Blood plasma proteins of female and male 1D1a TCRα-transgenic and wild-type B10.D2(R101) mice at 3, 6 and 12 months of age

The 1D1a mice carry a transgenic T cell receptor α-chain, taken from a memory T cell clone, that on its own largely fixes recognition of the foreign MHC class I molecule H2-Kb. The line is kept on the B10.D2(R101) background, and untransgenic mice of that strain serve as controls. Plasma from individual female and male transgenic and wild-type mice was collected at 3, 6 and 12 months and digested without depleting the abundant plasma proteins, giving twelve groups defined by genotype, sex and age.

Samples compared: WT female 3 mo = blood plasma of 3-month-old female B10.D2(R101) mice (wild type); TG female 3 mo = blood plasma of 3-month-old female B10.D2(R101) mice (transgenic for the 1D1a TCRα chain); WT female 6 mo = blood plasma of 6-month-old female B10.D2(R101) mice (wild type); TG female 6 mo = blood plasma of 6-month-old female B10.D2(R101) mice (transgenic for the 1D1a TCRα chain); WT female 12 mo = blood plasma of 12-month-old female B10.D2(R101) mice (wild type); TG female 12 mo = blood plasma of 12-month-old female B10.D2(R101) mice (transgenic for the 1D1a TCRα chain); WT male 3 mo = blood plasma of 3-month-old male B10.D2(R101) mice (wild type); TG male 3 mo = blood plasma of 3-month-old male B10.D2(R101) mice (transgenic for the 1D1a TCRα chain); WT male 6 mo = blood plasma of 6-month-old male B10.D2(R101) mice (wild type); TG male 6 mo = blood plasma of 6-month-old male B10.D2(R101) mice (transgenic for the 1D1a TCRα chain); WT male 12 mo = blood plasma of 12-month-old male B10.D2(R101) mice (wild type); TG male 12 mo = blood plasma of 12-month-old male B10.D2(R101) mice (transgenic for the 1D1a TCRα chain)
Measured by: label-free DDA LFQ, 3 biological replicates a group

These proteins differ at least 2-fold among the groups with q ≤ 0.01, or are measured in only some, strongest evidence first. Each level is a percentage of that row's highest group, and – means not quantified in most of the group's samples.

| symbol | protein | WT female 3 mo | TG female 3 mo | WT female 6 mo | TG female 6 mo | WT female 12 mo | TG female 12 mo | WT male 3 mo | TG male 3 mo | WT male 6 mo | TG male 6 mo | WT male 12 mo | TG male 12 mo |
| --- | --- | --- | --- | --- | --- | --- | --- | --- | --- | --- | --- | --- | --- |
| Mup20 | Major urinary protein 20 | <1 | <1 | <1 | <1 | <1 | <1 | 100 | 2 | 39 | 7 | 10 | 5 |
| C7 | Complement component C7 | 9 | 12 | 17 | 16 | 9 | 13 | 46 | 36 | 67 | 100 | 78 | 70 |
| C6 | Complement component C6 | 11 | 15 | 10 | 12 | 14 | 21 | 51 | 35 | 66 | 100 | 93 | 60 |
| Hp | Haptoglobin | 8 | 28 | 25 | <1 | 45 | 87 | 66 | 36 | 57 | 40 | 100 | 81 |
| Q5XFY8 | Ig-like domain-containing protein | 13 | 5 | 50 | 7 | 12 | 11 | 13 | 7 | 72 | 100 | 39 | 25 |
| Ighv1-11 | Immunoglobulin heavy variable V1-11 | 43 | 27 | 100 | 86 | 72 | 51 | 4 | 2 | 2 | 6 | 4 | 6 |
| Egfr | Epidermal growth factor receptor | 37 | 50 | 9 | 15 | 20 | 44 | 76 | 94 | 77 | 100 | 87 | 56 |
| Col1a2 | Collagen alpha-2(I) chain | 68 | 81 | 13 | 21 | 20 | 37 | 100 | 64 | 11 | 4 | – | 4 |
| Ighv2-5 | Immunoglobulin heavy variable 2-5 | 24 | 100 | <1 | 7 | 30 | 22 | 26 | 39 | 3 | 40 | 20 | 11 |
| C9 | Complement component C9 | 21 | 24 | 13 | 13 | 24 | 36 | 87 | 48 | 67 | 100 | 91 | 45 |
| Postn | Periostin | 79 | 100 | 36 | 76 | 37 | 55 | 67 | 61 | 23 | 12 | 8 | 18 |
| C8a | Complement component C8 alpha chain | 35 | 42 | 11 | 14 | 21 | 57 | 100 | 74 | 76 | 90 | 63 | 42 |
| Ighv1-81 | Immunoglobulin heavy variable 1-81 | 32 | 13 | 46 | 72 | 14 | 17 | 9 | 7 | 18 | 100 | 29 | 35 |
| P01647 | Ig kappa chain V-V region HP 124E1 | 30 | 13 | 83 | 71 | 30 | 27 | 23 | 12 | 100 | 75 | 58 | 48 |
| C8b | Complement component C8 beta chain | 35 | 42 | 12 | 14 | 23 | 58 | 99 | 96 | 62 | 100 | 82 | 63 |
| Ppic | Peptidyl-prolyl cis-trans isomerase C | 47 | 44 | 7 | 9 | 18 | 21 | 95 | 100 | 9 | 8 | 5 | 11 |
| C8g | Complement component C8 gamma chain | 38 | 39 | 10 | 12 | 21 | 55 | 100 | 78 | 60 | 78 | 61 | 55 |
| Prdx6 | Peroxiredoxin-6 | 24 | 23 | 5 | 71 | 100 | 22 | 25 | 49 | 7 | 13 | 13 | 66 |
| Man1a1 | Mannosyl-oligosaccharide 1,2-alpha-mannosidase IA | 68 | 100 | 17 | 26 | 82 | 91 | 64 | 83 | 34 | 18 | 30 | 41 |
| Ighv1-53 | Ig heavy chain V region VH558 B4 | 28 | 37 | 100 | 86 | 9 | 8 | 11 | 18 | 63 | 29 | 46 | 35 |
| Ighv14-1 | Immunoglobulin heavy variable 14-1 | 37 | 14 | 100 | 36 | 28 | 28 | 26 | 66 | 52 | – | – | – |
| Glycam1 | Glycosylation-dependent cell adhesion molecule 1 | 39 | 100 | 31 | 82 | 51 | – | – | 13 | 5 | 10 | 7 | – |
| C4a | Complement C4-A | 12 | 18 | 11 | 16 | 11 | 12 | 29 | 22 | 44 | 70 | 100 | 24 |
| Mup14 | Major urinary protein 12 | 8 | 12 | 4 | 7 | 14 | 16 | 49 | 22 | 43 | 100 | 73 | 29 |
| Iglv3 | Immunoglobulin lambda variable 3 | 4 | 5 | 100 | 64 | 9 | 2 | 3 | 8 | 12 | 44 | 8 | 9 |
| Col1a1 | Collagen alpha-1(I) chain | 85 | 72 | 11 | 18 | 17 | 17 | 100 | 33 | 9 | 8 | 4 | 10 |
| Sparcl1 | SPARC-like protein 1 | 51 | 16 | 100 | 91 | 52 | 27 | 41 | 19 | 60 | 43 | 51 | 52 |
| Ces1b | Carboxylic ester hydrolase | 68 | 100 | 37 | 24 | 91 | 99 | 87 | 81 | 41 | 13 | 26 | 21 |
| Igkv2-112 | Ig kappa chain V-II region MOPC 511 | – | 31 | 16 | 100 | 17 | 20 | 5 | 44 | 13 | 40 | – | 54 |
| Scgb2b24 | Secretoglobin family 2B member 24 | – | 20 | – | – | 13 | 12 | 27 | 100 | 6 | 9 | – | 15 |
| Mug1 | Murinoglobulin-1 | 60 | 62 | 24 | 26 | 37 | 38 | 95 | 85 | 60 | 100 | 93 | 65 |
| Ighv14-4 | Immunoglobulin heavy variable 14-4 | 42 | 38 | 13 | 15 | 28 | 26 | 51 | 100 | 9 | 10 | 12 | – |
| Tpi1 | Triosephosphate isomerase | 27 | 7 | 85 | 93 | 39 | 13 | 29 | 32 | 64 | 37 | 39 | 100 |
| Serpina6 | Corticosteroid-binding globulin | 82 | 89 | 100 | 95 | 90 | 68 | 36 | 45 | 28 | 24 | 26 | 49 |
| Igkv6-15 | Immunoglobulin kappa variable 6-15 | 15 | 9 | 78 | 33 | 23 | 19 | 8 | 13 | 100 | 56 | 35 | 26 |
| Psma2 | Proteasome subunit alpha type-2 | 70 | 100 | – | 25 | 57 | 68 | 56 | 86 | 31 | 15 | 35 | 45 |
| Apof | Apolipoprotein F | 49 | 100 | – | 12 | 71 | 72 | 88 | 35 | 15 | 34 | 53 | 48 |
| Cd93 | Complement component C1q receptor | 100 | 10 | – | – | 17 | 22 | 90 | 17 | – | – | – | – |
| Ighv8-8 | Immunoglobulin heavy variable 8-8 | 49 | 28 | 100 | 65 | 18 | 11 | 34 | 42 | 28 | 21 | 58 | 28 |
| Serpina7 | Thyroxine-binding globulin | 29 | 27 | 34 | 27 | 27 | 61 | 14 | 22 | 52 | 11 | 37 | 100 |
| Tuba1b | Tubulin alpha-1B chain | 23 | 61 | 13 | 98 | 97 | 24 | 30 | 100 | 22 | 8 | 20 | 33 |
| Pi16 | Peptidase inhibitor 16 | 100 | 68 | 82 | 85 | 70 | 69 | 71 | 49 | 34 | 18 | 26 | 25 |
| C5 | Complement C5 | 43 | 47 | 30 | 32 | 49 | 57 | 68 | 61 | 61 | 76 | 100 | 71 |
| Orm1 | Alpha-1-acid glycoprotein 1 | 59 | 67 | 16 | 39 | 67 | 84 | 66 | 70 | 51 | 50 | 100 | 48 |
| Ighv1-62-2 | Immunoglobulin heavy variable 1-62-2 | 93 | 63 | 17 | 83 | 53 | 53 | 100 | 74 | 16 | 87 | 38 | 15 |
| Prg4 | Proteoglycan 4 | 24 | 52 | – | 15 | 100 | – | – | 19 | – | – | 45 | 31 |
| H2-D1 | H-2 class I histocompatibility antigen, D-B alpha chain | 60 | 42 | 24 | – | 77 | 100 | 72 | 41 | 38 | 20 | 29 | – |
| Thbs4 | Thrombospondin-4 | 100 | 84 | 59 | 79 | 26 | 27 | 83 | 61 | 41 | 50 | 34 | 25 |
| Cfhr4 | Complement factor H-related 4 | 32 | 44 | 52 | 45 | 39 | 47 | 61 | 51 | 98 | 92 | 100 | 76 |
| Amy2a5 | Pancreatic alpha-amylase 2a5 | 38 | 38 | – | 26 | 44 | 100 | 34 | 37 | 16 | 27 | 30 | 24 |
| Scgb1b20 | ABPA20 | – | – | – | – | – | – | 35 | 64 | 48 | 100 | 22 | 55 |
| Lrg1 | Leucine-rich HEV glycoprotein | 30 | 24 | 37 | 31 | 31 | 39 | 53 | 41 | 99 | 73 | 100 | 76 |
| env | MLV-related proviral Env polyprotein | – | – | 17 | 34 | 44 | – | 100 | 65 | 55 | 63 | 79 | 28 |
| Il1rap | Interleukin-1 receptor accessory protein | 40 | 40 | 64 | 59 | 30 | 38 | 62 | 43 | 100 | 57 | 73 | 67 |
| Bche | Cholinesterase | 89 | 80 | 77 | 71 | 100 | 79 | 53 | 56 | 49 | 41 | 23 | 31 |
| Il18bp | Interleukin-18-binding protein | 59 | 61 | – | – | 84 | 100 | 27 | 46 | – | – | – | 71 |
| Ywhag | 14-3-3 protein gamma | – | 33 | – | – | 100 | 28 | 23 | 34 | – | – | – | – |
| Apoc2 | Apolipoprotein C-II | 73 | 72 | 21 | 28 | 50 | 43 | 100 | 79 | 42 | 51 | 59 | 29 |
| Cela1 | Chymotrypsin-like elastase family member 1 | 37 | 28 | 53 | 91 | 40 | 94 | 46 | 30 | 93 | 100 | 26 | – |
| Cela3b | Chymotrypsin-like elastase family member 3B | 27 | – | – | – | 100 | 26 | – | – | – | 26 | – | – |
| Apoe | Apolipoprotein E | 71 | 33 | 89 | 85 | 53 | 47 | 96 | 47 | 93 | 79 | 100 | 68 |
| Ace | Angiotensin-converting enzyme | 49 | 64 | 25 | 45 | 41 | 51 | 81 | 100 | 43 | 59 | 32 | 50 |
| Saa4 | Serum amyloid A-4 protein | 35 | 25 | 37 | 25 | 44 | 47 | 93 | 62 | 100 | 68 | 94 | 45 |
| Cfd | Complement factor D | 70 | 79 | 35 | 40 | 89 | 100 | 39 | 42 | 36 | 40 | 32 | 43 |
| Clu | Clusterin | 42 | 34 | 51 | 34 | 52 | 51 | 63 | 43 | 63 | 72 | 100 | 53 |
| Kng2 | Kininogen 2 | 70 | 99 | 77 | 76 | 90 | 100 | 63 | 89 | 61 | 32 | 50 | 85 |
| Apoc1 | Apolipoprotein C-I | 62 | 40 | 43 | 51 | 54 | 53 | 100 | 58 | 87 | 33 | 66 | 51 |
| Mbl1 | Mannose-binding protein A | 49 | 47 | 42 | 61 | 47 | 53 | 55 | 49 | 87 | 89 | 100 | 82 |
| C4b | Complement C4-B | 48 | 54 | 48 | 59 | 47 | 52 | 72 | 65 | 77 | 89 | 100 | 75 |
| Psma6 | Proteasome subunit alpha type-6 | 92 | 90 | 46 | 57 | 97 | 97 | 73 | 100 | 39 | 57 | 48 | 71 |
| Cd44 | CD44 antigen | 75 | 59 | 91 | 100 | 86 | 77 | 58 | 39 | 73 | – | 63 | 92 |
| P4hb | Protein disulfide-isomerase | 62 | 99 | 40 | – | 87 | – | 54 | 100 | 49 | – | – | – |
| Serpina3n | Serine (or cysteine) peptidase inhibitor, clade A, member 3N | 43 | 45 | 69 | 80 | 55 | 69 | 50 | 45 | 82 | 87 | 100 | 90 |
| H2-Q10 | H-2 class I histocompatibility antigen, Q10 alpha chain | 62 | 63 | 46 | 77 | 60 | 78 | 85 | 68 | 71 | 100 | 98 | 87 |
| C3 | Complement C3 | 100 | 85 | 64 | 72 | 65 | 87 | 87 | 65 | 51 | 49 | 65 | 60 |

Sex dominates many of the most variable proteins. Major urinary proteins and the terminal complement components C6, C7, C8 and C9 mostly run markedly higher in males, in line with known male-biased liver secretion in mice. Type I collagen chains and peptidyl-prolyl isomerase C peak at 3 months in both sexes and fall with age, which fits ongoing growth and bone and matrix turnover in young animals.